Title: Halobacterium salinarum NRC-1 cell envelope proteins after incubation in analogue brines, with and without UV irradiation

Cell envelopes from stationary-phase Halobacterium salinarum were purified on a sucrose gradient to model the membrane remains of dead halophiles. They were incubated for 65 h in the control basal salt solution (BSS), a low-salt version of it, or an Early Earth analogue brine (E1). They were then either exposed to 28.2 kJ/m2 of UV from a solar simulator or kept dark, before membrane proteins were extracted and digested for mass spectrometry. The design tests how brine chemistry and UV photochemistry affect whether protein biosignatures survive.

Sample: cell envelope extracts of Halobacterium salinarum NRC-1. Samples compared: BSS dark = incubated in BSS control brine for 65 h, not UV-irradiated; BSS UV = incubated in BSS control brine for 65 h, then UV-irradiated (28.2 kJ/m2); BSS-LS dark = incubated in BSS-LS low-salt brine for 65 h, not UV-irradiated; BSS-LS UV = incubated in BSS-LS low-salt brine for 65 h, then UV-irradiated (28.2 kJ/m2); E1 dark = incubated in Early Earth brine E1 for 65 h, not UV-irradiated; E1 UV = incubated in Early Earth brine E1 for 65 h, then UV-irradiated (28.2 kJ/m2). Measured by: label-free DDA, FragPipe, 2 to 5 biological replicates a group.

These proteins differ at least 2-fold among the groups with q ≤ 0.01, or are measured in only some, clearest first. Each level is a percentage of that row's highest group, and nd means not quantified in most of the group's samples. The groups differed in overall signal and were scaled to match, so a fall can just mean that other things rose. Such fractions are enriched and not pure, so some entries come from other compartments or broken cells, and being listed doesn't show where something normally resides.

arcD (Arginine/ornithine antiporter ArcD) [Q9HHN1]; BSS dark = 100, BSS UV = 14, BSS-LS dark = 84, BSS-LS UV = 15, E1 dark = 84, E1 UV = 9
appC (ABC-type transport system permease protein(Probable substrate dipeptide/oligopeptide)) [Q9HMW2]; BSS dark = 86, BSS UV = 29, BSS-LS dark = 96, BSS-LS UV = 25, E1 dark = 100, E1 UV = 14
VNG_6195H (Small CPxCG-related zinc finger protein) [Q9HHW6]; BSS dark = 100, BSS UV = 76, BSS-LS dark = 69, BSS-LS UV = 4, E1 dark = 96, E1 UV = nd
coxC (Cox-type terminal oxidase subunit III) [Q9HRK1]; BSS dark = 100, BSS UV = 28, BSS-LS dark = 46, BSS-LS UV = 24, E1 dark = 37, E1 UV = 9
VNG_0011C (Sugar transferase) [Q9HSZ7]; BSS dark = nd, BSS UV = 100, BSS-LS dark = 2, BSS-LS UV = nd, E1 dark = nd, E1 UV = nd
hcpD (Halocyanin HcpD) [Q9HQF3]; BSS dark = 70, BSS UV = 22, BSS-LS dark = 25, BSS-LS UV = 6, E1 dark = 100, E1 UV = 19
VNG_0911H (C2H2-type domain-containing protein) [Q9HR14]; BSS dark = 100, BSS UV = 74, BSS-LS dark = 91, BSS-LS UV = 79, E1 dark = 84, E1 UV = 17
nhaC2 (Na+/H+ antiporter) [Q9HNF7]; BSS dark = 100, BSS UV = 38, BSS-LS dark = 93, BSS-LS UV = 33, E1 dark = 89, E1 UV = 20
appB (ABC-type transport system permease protein(Probable substrate dipeptide/oligopeptide)) [Q9HMW3]; BSS dark = 66, BSS UV = 42, BSS-LS dark = 100, BSS-LS UV = 47, E1 dark = 81, E1 UV = 19
fxsA (FxsA domain protein) [Q9HNX1]; BSS dark = 100, BSS UV = 54, BSS-LS dark = 68, BSS-LS UV = 58, E1 dark = 58, E1 UV = 20
VNG_0708H (Uncharacterized protein) [Q9HRG6]; BSS dark = 81, BSS UV = 70, BSS-LS dark = 86, BSS-LS UV = 86, E1 dark = 100, E1 UV = 17
lye (Lycopene elongase/hydratase) [Q9HPD9]; BSS dark = 32, BSS UV = 100, BSS-LS dark = 26, BSS-LS UV = 92, E1 dark = 30, E1 UV = 64
VNG_0846C (VKGC domain protein) [Q9HR62]; BSS dark = 86, BSS UV = 88, BSS-LS dark = 41, BSS-LS UV = 100, E1 dark = 35, E1 UV = 92
fer5 (Ferredoxin (2Fe-2S)) [Q9HMG3]; BSS dark = 100, BSS UV = 65, BSS-LS dark = 61, BSS-LS UV = 37, E1 dark = 100, E1 UV = 73
VNG_2535H (PsiE domain protein) [Q9HMH6]; BSS dark = 16, BSS UV = 53, BSS-LS dark = 38, BSS-LS UV = 100, E1 dark = 40, E1 UV = 26
VNG_0999H (Uncharacterized protein) [Q9HQU6]; BSS dark = 76, BSS UV = 45, BSS-LS dark = 100, BSS-LS UV = 55, E1 dark = 98, E1 UV = 31
trp6 (Daunorubicin resistance ABC transporter ATP-binding protein) [Q9HPQ2]; BSS dark = 81, BSS UV = 79, BSS-LS dark = 100, BSS-LS UV = 76, E1 dark = 80, E1 UV = 35
VNG_0578H (DUF7313 domain-containing protein) [Q9HRR6]; BSS dark = 38, BSS UV = 49, BSS-LS dark = 100, BSS-LS UV = 76, E1 dark = 75, E1 UV = 24
tatC1 (Sec-independent protein translocase protein TatC) [Q9HN36]; BSS dark = 100, BSS UV = 63, BSS-LS dark = 86, BSS-LS UV = 41, E1 dark = 96, E1 UV = 31
VNG_1820H (Uncharacterized protein) [Q9HP39]; BSS dark = 72, BSS UV = 100, BSS-LS dark = 80, BSS-LS UV = 77, E1 dark = 93, E1 UV = 13
sop2 (Sensory rhodopsin-2) [P71411]; BSS dark = 100, BSS UV = 47, BSS-LS dark = 98, BSS-LS UV = 43, E1 dark = 83, E1 UV = 41
VNG_1056C (AlkP-core domain protein) [Q9HQQ3]; BSS dark = 100, BSS UV = 40, BSS-LS dark = 41, BSS-LS UV = 19, E1 dark = 62, E1 UV = 19
VNG_6208C (Vng6208c) [Q9HHV6]; BSS dark = 100, BSS UV = 50, BSS-LS dark = 79, BSS-LS UV = 42, E1 dark = 83, E1 UV = 64
ctaB (Protoheme IX farnesyltransferase) [Q9HRJ8]; BSS dark = 100, BSS UV = 63, BSS-LS dark = 74, BSS-LS UV = 73, E1 dark = 90, E1 UV = 18
VNG_0322H (NfeD domain protein) [Q9HSA7]; BSS dark = 42, BSS UV = 56, BSS-LS dark = 100, BSS-LS UV = 34, E1 dark = 47, E1 UV = 64
VNG_0907H (Uncharacterized protein) [Q9HR17]; BSS dark = 51, BSS UV = 51, BSS-LS dark = 53, BSS-LS UV = 23, E1 dark = 100, E1 UV = 28
VNG_1675H (J domain-containing protein) [Q9HPE5]; BSS dark = 100, BSS UV = 48, BSS-LS dark = 86, BSS-LS UV = 66, E1 dark = 86, E1 UV = 34
trkH1 (TRK potassium uptake system protein) [Q9HQ81]; BSS dark = 85, BSS UV = 54, BSS-LS dark = 100, BSS-LS UV = 74, E1 dark = 85, E1 UV = 19
VNG_0754C (Glutamate/valine-rich protein) [Q9HRC9]; BSS dark = 97, BSS UV = 84, BSS-LS dark = 100, BSS-LS UV = 66, E1 dark = 81, E1 UV = 42
VNG_0197C (UPF0104 family protein) [Q9HSJ6]; BSS dark = 27, BSS UV = 82, BSS-LS dark = 100, BSS-LS UV = 93, E1 dark = 100, E1 UV = 89
sop1 (Sensory rhodopsin-1) [P0DMH8]; BSS dark = 69, BSS UV = 100, BSS-LS dark = 91, BSS-LS UV = 71, E1 dark = 64, E1 UV = 32
asd (Putative archaetidylserine decarboxylase proenzyme) [Q9HN46]; BSS dark = 23, BSS UV = 71, BSS-LS dark = 83, BSS-LS UV = 42, E1 dark = 92, E1 UV = 100
mrpC (Mrp-type sodium/proton antiporter system subunitC) [Q9HRS7]; BSS dark = 73, BSS UV = 96, BSS-LS dark = 80, BSS-LS UV = 100, E1 dark = 30, E1 UV = 16
gufA (GufA family transport protein (Probablesubstrate zinc)) [Q9HQZ1]; BSS dark = 32, BSS UV = 100, BSS-LS dark = 33, BSS-LS UV = 74, E1 dark = 22, E1 UV = 63
VNG_0670H (Small CPxCG-related zinc finger protein) [Q9HRJ4]; BSS dark = 74, BSS UV = 55, BSS-LS dark = 60, BSS-LS UV = 40, E1 dark = 100, E1 UV = 57
VNG_2246H (Uncharacterized protein) [Q9HN54]; BSS dark = 21, BSS UV = 100, BSS-LS dark = 86, BSS-LS UV = 83, E1 dark = 86, E1 UV = nd
VNG_2179H (DUF1628 domain protein) [Q9HNA7]; BSS dark = 88, BSS UV = 40, BSS-LS dark = 96, BSS-LS UV = 48, E1 dark = 100, E1 UV = 64
cbiM (Putative cobalt transport protein CbiM) [Q9HPH4]; BSS dark = 26, BSS UV = 41, BSS-LS dark = 100, BSS-LS UV = 35, E1 dark = 75, E1 UV = 27
pstA2 (Phosphate transport system permease protein PstA) [Q9HS12]; BSS dark = 49, BSS UV = 95, BSS-LS dark = 68, BSS-LS UV = 78, E1 dark = 58, E1 UV = 100
VNG_0130H (Uncharacterized protein) [Q9HSQ1]; BSS dark = 39, BSS UV = 68, BSS-LS dark = 64, BSS-LS UV = 57, E1 dark = 56, E1 UV = 100
coxA2 (Cytochrome c oxidase polypeptide 1) [P33518]; BSS dark = 100, BSS UV = 66, BSS-LS dark = 90, BSS-LS UV = 77, E1 dark = 87, E1 UV = 44
trkH2 (TRK potassium uptake system protein) [Q9HPA9]; BSS dark = 43, BSS UV = 81, BSS-LS dark = 57, BSS-LS UV = 66, E1 dark = 48, E1 UV = 100
VNG_1475C (CARDB domain-containing protein) [Q9HPT8]; BSS dark = 87, BSS UV = 47, BSS-LS dark = 82, BSS-LS UV = 49, E1 dark = 100, E1 UV = 58
VNG_1687C (Major facilitator superfamily transport protein) [Q9HPD6]; BSS dark = 32, BSS UV = 100, BSS-LS dark = 72, BSS-LS UV = 85, E1 dark = 40, E1 UV = 84
bop (Bacteriorhodopsin) [P02945]; BSS dark = 47, BSS UV = 66, BSS-LS dark = 77, BSS-LS UV = 100, E1 dark = 66, E1 UV = 47
ugpE (Sn-glycerol-3-phosphate transport system permease) [Q9HHQ6]; BSS dark = 55, BSS UV = 98, BSS-LS dark = 75, BSS-LS UV = 100, E1 dark = 46, E1 UV = 67
cyo (Archaeosortase A) [Q9HM75]; BSS dark = 31, BSS UV = 86, BSS-LS dark = 70, BSS-LS UV = 100, E1 dark = 81, E1 UV = nd
VNG_6251H (DUF2078 family protein) [Q9HHS5]; BSS dark = 69, BSS UV = 100, BSS-LS dark = 58, BSS-LS UV = 84, E1 dark = 42, E1 UV = 33
secG (Preprotein translocase subunit SecG) [Q9HMD1]; BSS dark = 59, BSS UV = 100, BSS-LS dark = 68, BSS-LS UV = 72, E1 dark = 47, E1 UV = 78
VNG_2180C (Signal transduction histidine kinase dimerisation/phosphoacceptor domain-containing protein) [Q9HNA6]; BSS dark = 61, BSS UV = 47, BSS-LS dark = 42, BSS-LS UV = 49, E1 dark = 42, E1 UV = 100
VNG_0352H (Homolog to Sec-independent protein translocasesubunit TatA) [Q9HS88]; BSS dark = 100, BSS UV = 62, BSS-LS dark = 85, BSS-LS UV = 67, E1 dark = 82, E1 UV = 48
VNG_7101 (YidE family protein) [O52005]; BSS dark = 69, BSS UV = 75, BSS-LS dark = 48, BSS-LS UV = 100, E1 dark = 63, E1 UV = 95
VNG_0472H (DUF2178 family protein) [Q9HRZ7]; BSS dark = 57, BSS UV = 89, BSS-LS dark = 75, BSS-LS UV = 100, E1 dark = 79, E1 UV = 45
VNG_0992H (Secreted glycoprotein) [Q9HQV2]; BSS dark = 93, BSS UV = 59, BSS-LS dark = 82, BSS-LS UV = 65, E1 dark = 100, E1 UV = 50
VNG_2613H (Uncharacterized protein) [Q9HMC0]; BSS dark = 90, BSS UV = 46, BSS-LS dark = 52, BSS-LS UV = 67, E1 dark = 100, E1 UV = 43
VNG_2678H (Secreted glycoprotein) [Q9HM70]; BSS dark = 69, BSS UV = 40, BSS-LS dark = 66, BSS-LS UV = 46, E1 dark = 100, E1 UV = 50
VNG_0737H (DUF8142 domain-containing protein) [Q9HRE2]; BSS dark = 28, BSS UV = 52, BSS-LS dark = 30, BSS-LS UV = 77, E1 dark = 75, E1 UV = 100
VNG_0244H (Yip1 domain protein) [Q9HSG4]; BSS dark = 65, BSS UV = 38, BSS-LS dark = 100, BSS-LS UV = 65, E1 dark = 89, E1 UV = 31
brp (Probable beta-carotene 15,15'-dioxygenase Brp) [Q9HPU7]; BSS dark = 62, BSS UV = 55, BSS-LS dark = 100, BSS-LS UV = 49, E1 dark = 77, E1 UV = 37
ptp (Probable flippase AglR) [Q9HQQ5]; BSS dark = 81, BSS UV = 100, BSS-LS dark = 81, BSS-LS UV = 76, E1 dark = 73, E1 UV = 44
nuoM (F420H2:quinone oxidoreductase chain M) [Q9HRL2]; BSS dark = 48, BSS UV = 100, BSS-LS dark = 78, BSS-LS UV = 79, E1 dark = 55, E1 UV = 64
VNG_2625C (PrsW family protein) [Q9HMB1]; BSS dark = 57, BSS UV = 100, BSS-LS dark = 46, BSS-LS UV = 95, E1 dark = 37, E1 UV = nd
cydB (CydB) [O54596]; BSS dark = 64, BSS UV = 62, BSS-LS dark = 100, BSS-LS UV = 61, E1 dark = 96, E1 UV = 43
cyb (Cytochrome b6) [Q9HRR2]; BSS dark = 72, BSS UV = 50, BSS-LS dark = 79, BSS-LS UV = 100, E1 dark = 82, E1 UV = 45
nhaC3 (Probable NhaC-type sodium/proton antiporter) [Q9HNR2]; BSS dark = 93, BSS UV = 86, BSS-LS dark = 100, BSS-LS UV = 78, E1 dark = 86, E1 UV = 48
htr16 (Htr16 transducer) [Q9HRN6]; BSS dark = 87, BSS UV = 67, BSS-LS dark = 70, BSS-LS UV = 45, E1 dark = 100, E1 UV = 95
ccp (Cytochrome aa3 controlling protein) [Q9HPI3]; BSS dark = 45, BSS UV = 63, BSS-LS dark = 82, BSS-LS UV = 100, E1 dark = 94, E1 UV = 77
cydA (CydA) [O54610]; BSS dark = 98, BSS UV = 61, BSS-LS dark = 92, BSS-LS UV = 68, E1 dark = 100, E1 UV = 49
trp4 (ABC transporter, ATP-binding protein homolog) [Q9HRJ7]; BSS dark = 48, BSS UV = 53, BSS-LS dark = 57, BSS-LS UV = 100, E1 dark = 63, E1 UV = 60
VNG_0610G (Digeranylgeranylglyceryl phosphate synthase) [Q9HRP0]; BSS dark = nd, BSS UV = 100, BSS-LS dark = 50, BSS-LS UV = 45, E1 dark = 81, E1 UV = 63
VNG_2509H (Uncharacterized protein) [Q9HMK0]; BSS dark = 82, BSS UV = 49, BSS-LS dark = 84, BSS-LS UV = 87, E1 dark = 90, E1 UV = 100
pchA2 (Ion channel pore / TrkA domain protein) [Q9HRN5]; BSS dark = 100, BSS UV = 85, BSS-LS dark = 48, BSS-LS UV = 52, E1 dark = 96, E1 UV = 92

Several membrane transporters and respiratory proteins, such as the arginine/ornithine antiporter ArcD, the ABC permeases AppB and AppC, the Na+/H+ antiporter NhaC2 and cytochrome oxidase subunit III, give weaker signal in irradiated samples than in dark controls in every brine. Lycopene elongase (Lye) instead reaches its highest relative level in irradiated samples. Lower signal may reflect UV-induced cleavage or modification of peptides, or uneven pellet recovery after irradiation, rather than a simple loss of intact protein.